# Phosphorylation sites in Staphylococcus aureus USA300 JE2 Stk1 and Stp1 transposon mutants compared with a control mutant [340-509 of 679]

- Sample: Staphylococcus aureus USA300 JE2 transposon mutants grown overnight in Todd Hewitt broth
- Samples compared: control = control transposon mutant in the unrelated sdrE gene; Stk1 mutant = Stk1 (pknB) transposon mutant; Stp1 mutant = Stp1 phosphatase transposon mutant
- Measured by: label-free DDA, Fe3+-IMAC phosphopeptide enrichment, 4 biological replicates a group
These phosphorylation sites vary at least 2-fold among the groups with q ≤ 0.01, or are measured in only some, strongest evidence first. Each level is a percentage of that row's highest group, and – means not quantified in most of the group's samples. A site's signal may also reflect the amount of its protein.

| gene | site | accession | name | control | Stk1 mutant | Stp1 mutant |
| --- | --- | --- | --- | --- | --- | --- |
| mtlF | T360 | A0A0H2XK28 | PTS system, mannitol specific IIBC component | 38 | – | 100 |
| rpsK | S67 | Q2FER4 | Small ribosomal subunit protein uS11 | 100 | 32 | – |
| SAUSA300_2094 | T330 | A0A0H2XHA0 | EVE domain-containing protein | 42 | 100 | 53 |
| rho | S295 | A0A0H2XGJ3 | Transcription termination factor Rho | 43 | 100 | 56 |
| katA | T96 | Q2FH99 | Catalase | 47 | 28 | 100 |
| sucD | T265 | A0A0H2XIE1 | Succinate--CoA ligase | 32 | 100 | 49 |
| ahpF | S193 | A0A0H2XHQ4 | Alkyl hydroperoxide reductase, subunit F | 100 | 79 | 34 |
| ccpA | T2 | A0A0H2XH43 | Catabolite control protein A | 100 | 83 | 39 |
| clpP | T169 | Q2FIM5 | ATP-dependent Clp protease proteolytic subunit | 47 | 34 | 100 |
| HMPREF0776_2770 | T237 | A0A0H2XJG9 | Maebl | 41 | – | 100 |
| purN | S181 | A0A0H2XHN0 | Phosphoribosylglycinamide formyltransferase | 31 | 57 | 100 |
| xpt | T171 | Q2FJM8 | Xanthine phosphoribosyltransferase | 100 | – | 30 |
| ftsZ | S343 | A0A0H2XK58 | Cell division protein FtsZ | 100 | – | 32 |
| glvC | S483 | A0A0H2XDH0 | PTS system, arbutin-like IIBC component | 39 | 39 | 100 |
| ribF | T249 | A0A0H2XHC3 | Riboflavin biosynthesis protein | 35 | 55 | 100 |
| pdhA | T265 | A0A0H2XHD5 | Pyruvate dehydrogenase E1 component, alpha subunit | 100 | 30 | – |
| SAUSA300_0383 | S200 | A0A0H2XIC4 | DNA-binding protein | 100 | 79 | 40 |
| menB | S156 | A0A0H2XH50 | 1,4-dihydroxy-2-naphthoyl-CoA synthase | 100 | 88 | 42 |
| SAUSA300_0672 | T144 | A0A0H2XDE4 | Transcriptional regulator, MarR family | 100 | 64 | 38 |
| rpsA | Y367 | A0A0H2XIC6 | 30S ribosomal protein S1 | 39 | 100 | 55 |
| SAUSA300_1450 | T298 | A0A0H2XIY8 | Oxidoreductase, aldo/keto reductase family | 100 | 88 | 34 |
| ftsY | T41 | A0A0H2XJ83 | Signal recognition particle receptor FtsY | 100 | 75 | 30 |
| ebpS | T18 | Q2FGW1 | Elastin-binding protein EbpS | 100 | 66 | 34 |
| clpC | Y253 | Q2FJB5 | ATP-dependent Clp protease ATP-binding subunit ClpC | 33 | 45 | 100 |
| SAUSA300_1864 | T372 | A0A0H2XEN6 | Putative membrane protein | 54 | 33 | 100 |
| clpP | T6 | Q2FIM5 | ATP-dependent Clp protease proteolytic subunit | 100 | 83 | 37 |
| glpD | T118 | Q2FHD8 | Aerobic glycerol-3-phosphate dehydrogenase | 100 | 39 | – |
| der | T38 | Q2FGW7 | GTPase Der | 73 | 29 | 100 |
| katA | Y345 | Q2FH99 | Catalase | 34 | 28 | 100 |
| rplM | S112 | Q2FES1 | Large ribosomal subunit protein uL13 | 100 | 56 | 36 |
| clpC | S241 | Q2FJB5 | ATP-dependent Clp protease ATP-binding subunit ClpC | 57 | 32 | 100 |
| pdxB | Y234 | A0A0H2XH62 | 4-phosphoerythronate dehydrogenase | 31 | 90 | 100 |
| rplF | Y164 | Q2FEQ4 | Large ribosomal subunit protein uL6 | 39 | – | 100 |
| SAUSA300_2327 | S131 | A0A0H2XJH3 | Pyridoxamine 5'-phosphate oxidase N-terminal domain-containing protein | 100 | 71 | 41 |
| rpsD | T71 | Q2FG18 | Small ribosomal subunit protein uS4 | 33 | 39 | 100 |
| rpsA | T377 | A0A0H2XIC6 | 30S ribosomal protein S1 | 100 | 84 | 36 |
| sucD | T201 | A0A0H2XIE1 | Succinate--CoA ligase | 100 | 30 | – |
| crtP | T136 | Q2FDU3 | 4,4'-diaponeurosporene oxygenase | 56 | 35 | 100 |
| rpoB | H861 | Q2FJ98 | DNA-directed RNA polymerase subunit beta | 33 | 100 | 100 |
| glyQS | S442 | Q2FGF8 | Glycine--tRNA ligase | 28 | 46 | 100 |
| SAUSA300_1448 | S15 | A0A0H2XGT2 | Transcriptional regulator, Fur family | 100 | 31 | – |
| SAUSA300_1856 | T89 | A0A0H2XHR8 | DJ-1/PfpI domain-containing protein | 28 | – | 100 |
| rplB | T50 | Q2FEP2 | Large ribosomal subunit protein uL2 | 100 | 37 | – |
| gntR | S52 | A0A0H2XGZ5 | Gluconate operon transcriptional repressor | 43 | 36 | 100 |
| rplI | S92 | Q2FKP1 | Large ribosomal subunit protein bL9 | 35 | – | 100 |
| SAUSA300_0655 | T56 | Q2FIX0 | Probable transcriptional regulatory protein SAUSA300_0655 | 100 | 37 | – |
| infB | T271 | Q2FHG9 | Translation initiation factor IF-2 | 100 | 57 | 27 |
| SAUSA300_2258 | T316 | Q2FEI5 | Putative formate dehydrogenase SAUSA300_2258 | 57 | 24 | 100 |
| alaS | S441 | Q2FGA8 | Alanine--tRNA ligase | 100 | 87 | 29 |
| rpmD | S34 | Q2FEQ7 | Large ribosomal subunit protein uL30 | 100 | 32 | – |
| SAUSA300_2575 | T35 | A0A0H2XI14 | Transcriptional antiterminator, BglG family | – | 36 | 100 |
| gltX | S154 | Q2FJB2 | Glutamate--tRNA ligase | 59 | 27 | 100 |
| ezrA | T172 | Q2FG20 | Septation ring formation regulator EzrA | 100 | 32 | – |
| epiF | H73 | A0A0H2XGC6 | Lantibiotic epidermin immunity protein F | 33 | – | 100 |
| HMPREF0776_0091 | T158 | A0A0H2XEY2 | Thioredoxin family protein | 100 | 26 | – |
| SAUSA300_2542 | S4 | A0A0H2XHR6 | Putative AMP-binding enzyme | 100 | 81 | 34 |
| rplE | S107 | Q2FEQ1 | Large ribosomal subunit protein uL5 | 57 | 28 | 100 |
| rpmG | T43 | A0A0E1VK40 | 50S ribosomal protein L33 | 100 | 34 | – |
| pdxS | S2 | Q2FJC1 | Pyridoxal 5'-phosphate synthase subunit PdxS | 65 | 43 | 100 |
| SAUSA300_1581 | S35 | A0A0H2XG02 | Uncharacterized protein | 100 | 56 | 37 |
| SAUSA300_2496 | S239 | A0A0H2XJ90 | D-isomer specific 2-hydroxyacid dehydrogenase family protein | 46 | 36 | 100 |
| SAUSA300_1474 | T5 | A0A0H2XIH4 | Uncharacterized protein | 100 | 73 | 40 |
| SAUSA300_2496 | T243 | A0A0H2XJ90 | D-isomer specific 2-hydroxyacid dehydrogenase family protein | 100 | 27 | – |
| floA | T319 | Q2FGF0 | Flotillin-like protein FloA | 97 | 100 | 34 |
| rpsT | S63 | Q2FGD8 | Small ribosomal subunit protein bS20 | 100 | 35 | – |
| HMPREF0776_2770 | S218 | A0A0E1VIV5 | Uncharacterized protein | 80 | 100 | 32 |
| SAUSA300_0620 | S240 | A0A0H2XHW1 | ABC transporter ATP-binding protein | 48 | 36 | 100 |
| ftsZ | S223 | A0A0H2XK58 | Cell division protein FtsZ | 100 | 57 | 30 |
| menB | T2 | A0A0H2XH50 | 1,4-dihydroxy-2-naphthoyl-CoA synthase | 37 | 60 | 100 |
| rho | T7 | A0A0H2XGJ3 | Transcription termination factor Rho | 63 | 100 | 28 |
| acnA | S680 | A0A0H2XKH5 | Aconitate hydratase | 100 | 88 | 39 |
| pdhB | T254 | A0A0H2XFH8 | Pyruvate dehydrogenase E1 component, beta subunit | 36 | 47 | 100 |
| tuf | T254 | Q2FJ92 | Elongation factor Tu | 100 | 38 | 53 |
| nrdI | H124 | Q2FIR0 | Protein NrdI | – | 32 | 100 |
| lipA | S120 | Q2FIE9 | Lipoyl synthase | 61 | 30 | 100 |
| SAUSA300_0517 | T137 | A0A0H2XIQ1 | RNA methyltransferase, TrmH family, group 3 | 100 | 81 | 35 |
| crtP | T408 | Q2FDU3 | 4,4'-diaponeurosporene oxygenase | 68 | 37 | 100 |
| rpsD | S45 | Q2FG18 | Small ribosomal subunit protein uS4 | 100 | 40 | – |
| SAUSA300_0717 | S298 | A0A0H2XI26 | Ribonucleoside-diphosphate reductase, beta subunit | 100 | – | 32 |
| asnS | S50 | Q2FGY6 | Asparagine--tRNA ligase | 41 | 100 | 75 |
| glvC | S530 | A0A0H2XDH0 | PTS system, arbutin-like IIBC component | 39 | 47 | 100 |
| rpmG | T10 | A0A0E1VK40 | 50S ribosomal protein L33 | 100 | 34 | – |
| SAUSA300_1003 | S329 | A0A0H2XJD9 | Uncharacterized protein | 100 | 89 | 40 |
| SAUSA300_2147 | S246 | A0A0H2XIR0 | Alcohol dehydrogenase, zinc-containing | – | 100 | 30 |
| rplM | S35 | Q2FES1 | Large ribosomal subunit protein uL13 | 100 | 39 | 46 |
| esxA | S91 | A0A0H2XI99 | Type VII secretion system extracellular protein A | 100 | 55 | 32 |
| ffh | S277 | A0A0H2XH01 | Signal recognition particle protein | 100 | 34 | – |
| ftsA | Y433 | A0A0E1VI80 | Cell division protein FtsA | 49 | 100 | 46 |
| SAUSA300_2100 | T330 | A0A0H2XJU8 | Lytic regulatory protein | 41 | 69 | 100 |
| SAUSA300_1976 | T103 | A0A0H2XKA6 | Probable succinyl-diaminopimelate desuccinylase | 64 | 35 | 100 |
| HMPREF0776_0237 | S87 | A0A0E1VNJ7 | Uncharacterized protein | 100 | 52 | 45 |
| rpsE | S127 | Q2FEQ6 | Small ribosomal subunit protein uS5 | 100 | 48 | 40 |
| floA | T309 | Q2FGF0 | Flotillin-like protein FloA | 99 | 100 | 41 |
| SAUSA300_1656 | S126 | Q2FG28 | Putative universal stress protein SAUSA300_1656 | 100 | 68 | 28 |
| rplM | S31 | Q2FES1 | Large ribosomal subunit protein uL13 | 100 | 45 | 40 |
| rpoZ | S66 | Q2FHM8 | DNA-directed RNA polymerase subunit omega | 100 | 85 | 43 |
| argR | T44 | A0A0E1VIX6 | Arginine repressor | 100 | 34 | – |
| lipA | T187 | Q2FIE9 | Lipoyl synthase | 50 | 29 | 100 |
| nagE | T475 | A0A0H2XGN6 | Phosphotransferase system, N-acetylglucosamine-specific IIBC component | 36 | 91 | 100 |
| SAUSA300_2446 | S8 | A0A0H2XFH6 | RelA/SpoT domain-containing protein | 100 | 72 | 40 |
| infB | S474 | Q2FHG9 | Translation initiation factor IF-2 | 100 | 42 | – |
| gudB | T174 | A0A0H2XHC2 | Glutamate dehydrogenase | 99 | 100 | 45 |
| SAUSA300_0385 | S130 | A0A0H2XJ55 | General stress protein 17M-like domain-containing protein | 100 | 98 | 29 |
| rpsE | T140 | Q2FEQ6 | Small ribosomal subunit protein uS5 | 100 | 37 | – |
| SAUSA300_0668 | S57 | A0A0H2XG53 | Uncharacterized protein | 100 | 44 | 62 |
| rpsC | T171 | Q2FEP5 | Small ribosomal subunit protein uS3 | 100 | 38 | – |
| SAUSA300_0871 | S193 | Q2FIA7 | Uncharacterized protein SAUSA300_0871 | 100 | 35 | – |
| fhs | S5 | Q2FG06 | Formate--tetrahydrofolate ligase | 84 | 100 | 44 |
| traP | S150 | Q2FFR1 | Signal transduction protein TRAP | 85 | 100 | 37 |
| SAUSA300_2453 | T202 | A0A0H2XHT0 | ABC transporter, ATP-binding protein | 52 | 35 | 100 |
| fhs | T14 | Q2FG06 | Formate--tetrahydrofolate ligase | 77 | 100 | 41 |
| lpdA | S378 | A0A0H2XIQ2 | Dihydrolipoyl dehydrogenase | 100 | 86 | 39 |
| SAUSA300_2252 | T2 and/or T3 | A0A0H2XH78 | DUF4870 domain-containing protein | 48 | 39 | 100 |
| pyk | S282 | Q2FG40 | Pyruvate kinase | 100 | 65 | 38 |
| fusA | T43 | Q2FJ93 | Elongation factor G | 100 | 79 | 48 |
| katA | T281 | Q2FH99 | Catalase | 57 | 32 | 100 |
| tig | T404 | Q2FG61 | Trigger factor | 100 | 54 | 45 |
| icd | S391 | A0A0H2XHS2 | Isocitrate dehydrogenase | 100 | 81 | 44 |
| SAUSA300_1004 | Y136 | A0A0H2XHH6 | Uncharacterized protein | 46 | 100 | 38 |
| rpsI | T31 | Q2FES2 | Small ribosomal subunit protein uS9 | 100 | 33 | – |
| cysK | S44 | A0A0H2XFQ3 | Cysteine synthase | 100 | 68 | 39 |
| SAUSA300_1736 | Y27 | Q2FFV1 | Putative membrane protein insertion efficiency factor | 64 | 100 | 42 |
| rpsC | S153 | Q2FEP5 | Small ribosomal subunit protein uS3 | 39 | 46 | 100 |
| acnA | T115 | A0A0H2XKH5 | Aconitate hydratase | 100 | 84 | 38 |
| katA | T387 | Q2FH99 | Catalase | 81 | 100 | 42 |
| atpD | S109 | Q2FF24 | ATP synthase subunit beta | 42 | 100 | 45 |
| rplK | T67 | Q2FJA3 | Large ribosomal subunit protein uL11 | 100 | 57 | 33 |
| rpsA | S50 | A0A0H2XIC6 | 30S ribosomal protein S1 | 100 | 48 | – |
| rpsE | S130 | Q2FEQ6 | Small ribosomal subunit protein uS5 | 100 | 66 | 47 |
| nusG | Y16 | A0A0H2XEI4 | Transcription termination/antitermination protein NusG | 38 | 100 | 47 |
| ftnA | T98 | Q2FFK2 | Bacterial non-heme ferritin | 33 | – | 100 |
| hrcA | T41 | Q2FGE1 | Heat-inducible transcription repressor HrcA | 46 | 34 | 100 |
| lysS | S34 | Q2FJC3 | Lysine--tRNA ligase | 52 | 38 | 100 |
| rsbU | S249 | A0A0H2XH68 | Sigma-B regulation protein | 97 | 100 | 38 |
| rplQ | T33 | Q2FER6 | Large ribosomal subunit protein bL17 | 40 | – | 100 |
| rplB | T25 | Q2FEP2 | Large ribosomal subunit protein uL2 | 100 | 43 | – |
| SAUSA300_1277 | Y101 | A0A0H2XEU8 | Permease | 60 | 100 | 35 |
| SAUSA300_1086 | S66 | A0A0H2XER6 | Putative cell-division initiation protein | 50 | 43 | 100 |
| hup | T17 | A0A0H2XF50 | DNA-binding protein HU | 100 | 75 | 38 |
| SAUSA300_2251 | S36 | A0A0H2XGA1 | Dehydrogenase family protein | 34 | – | 100 |
| rplK | T70 | Q2FJA3 | Large ribosomal subunit protein uL11 | 44 | 75 | 100 |
| purM | S8 | Q2FI07 | Phosphoribosylformylglycinamidine cyclo-ligase | 93 | 100 | 42 |
| SAUSA300_1684 | S173 | A0A0H2XJG9 | Maebl | 100 | 66 | 44 |
| SAUSA300_1684 | S207 | A0A0H2XJG9 | Maebl | 100 | 63 | 31 |
| srrA | S128 | A0A0H2XI68 | Staphylococcal respiratory response protein, SrrA | 96 | 100 | 44 |
| rocD | S152 | A0A0H2XIK4 | Ornithine aminotransferase | 100 | – | 39 |
| gltX | S58 | Q2FJB2 | Glutamate--tRNA ligase | 100 | 79 | 45 |
| ssb | S132 | A0A0H2XGI6 | Single-stranded DNA-binding protein | 100 | 87 | 46 |
| pflB | S644 | Q2FK44 | Formate acetyltransferase | 48 | 35 | 100 |
| tuf | S46 | Q2FJ92 | Elongation factor Tu | 100 | 80 | 48 |
| tuf | S298 | Q2FJ92 | Elongation factor Tu | 100 | 54 | 43 |
| argS | S195 | Q2FJ29 | Arginine--tRNA ligase | 100 | 90 | 36 |
| SAUSA300_0674 | H97 | A0A0H2XJB2 | Oxidoreductase, aldo/keto reductase family | 35 | 38 | 100 |
| pyc | S546 | A0A0H2XGF8 | Pyruvate carboxylase | 100 | 45 | – |
| hup | T4 | A0A0H2XF50 | DNA-binding protein HU | 100 | 76 | 32 |
| rplE | S23 | Q2FEQ1 | Large ribosomal subunit protein uL5 | 100 | 57 | 40 |
| lacE | S428 | A0A0H2XGH3 | PTS system, lactose-specific IIBC component | 38 | 70 | 100 |
| yidC | Y266 | Q2FF36 | Membrane protein insertase YidC | 45 | 100 | 41 |
| infB | S479 | Q2FHG9 | Translation initiation factor IF-2 | 100 | 49 | – |
| folD | S184 | Q2FI15 | Bifunctional protein FolD | 100 | 42 | – |
| ftsZ | S176 | A0A0H2XK58 | Cell division protein FtsZ | 100 | 83 | 33 |
| rplB | T27 | Q2FEP2 | Large ribosomal subunit protein uL2 | 100 | 69 | 33 |
| clpC | Y358 | Q2FJB5 | ATP-dependent Clp protease ATP-binding subunit ClpC | 47 | 34 | 100 |
| SAUSA300_1685 | T92 | Q2FFZ9 | UPF0478 protein SAUSA300_1685 | 100 | 38 | 50 |
| rplE | T13 | Q2FEQ1 | Large ribosomal subunit protein uL5 | 100 | 41 | – |
| SAUSA300_0816 | T17 | Q2FIG2 | UPF0337 protein SAUSA300_0816 | 100 | 57 | 44 |
| SAUSA300_1674 | T12 | A0A0H2XGV4 | Putative serine protease HtrA | 41 | – | 100 |
| rplA | T18 | Q2FJA2 | Large ribosomal subunit protein uL1 | 68 | 46 | 100 |
| SAUSA300_0177 | T5 | A0A0H2XHB0 | Acyl-CoA dehydrogenase | 100 | 86 | 45 |
| rplR | T20 | Q2FEQ5 | Large ribosomal subunit protein uL18 | 100 | 49 | – |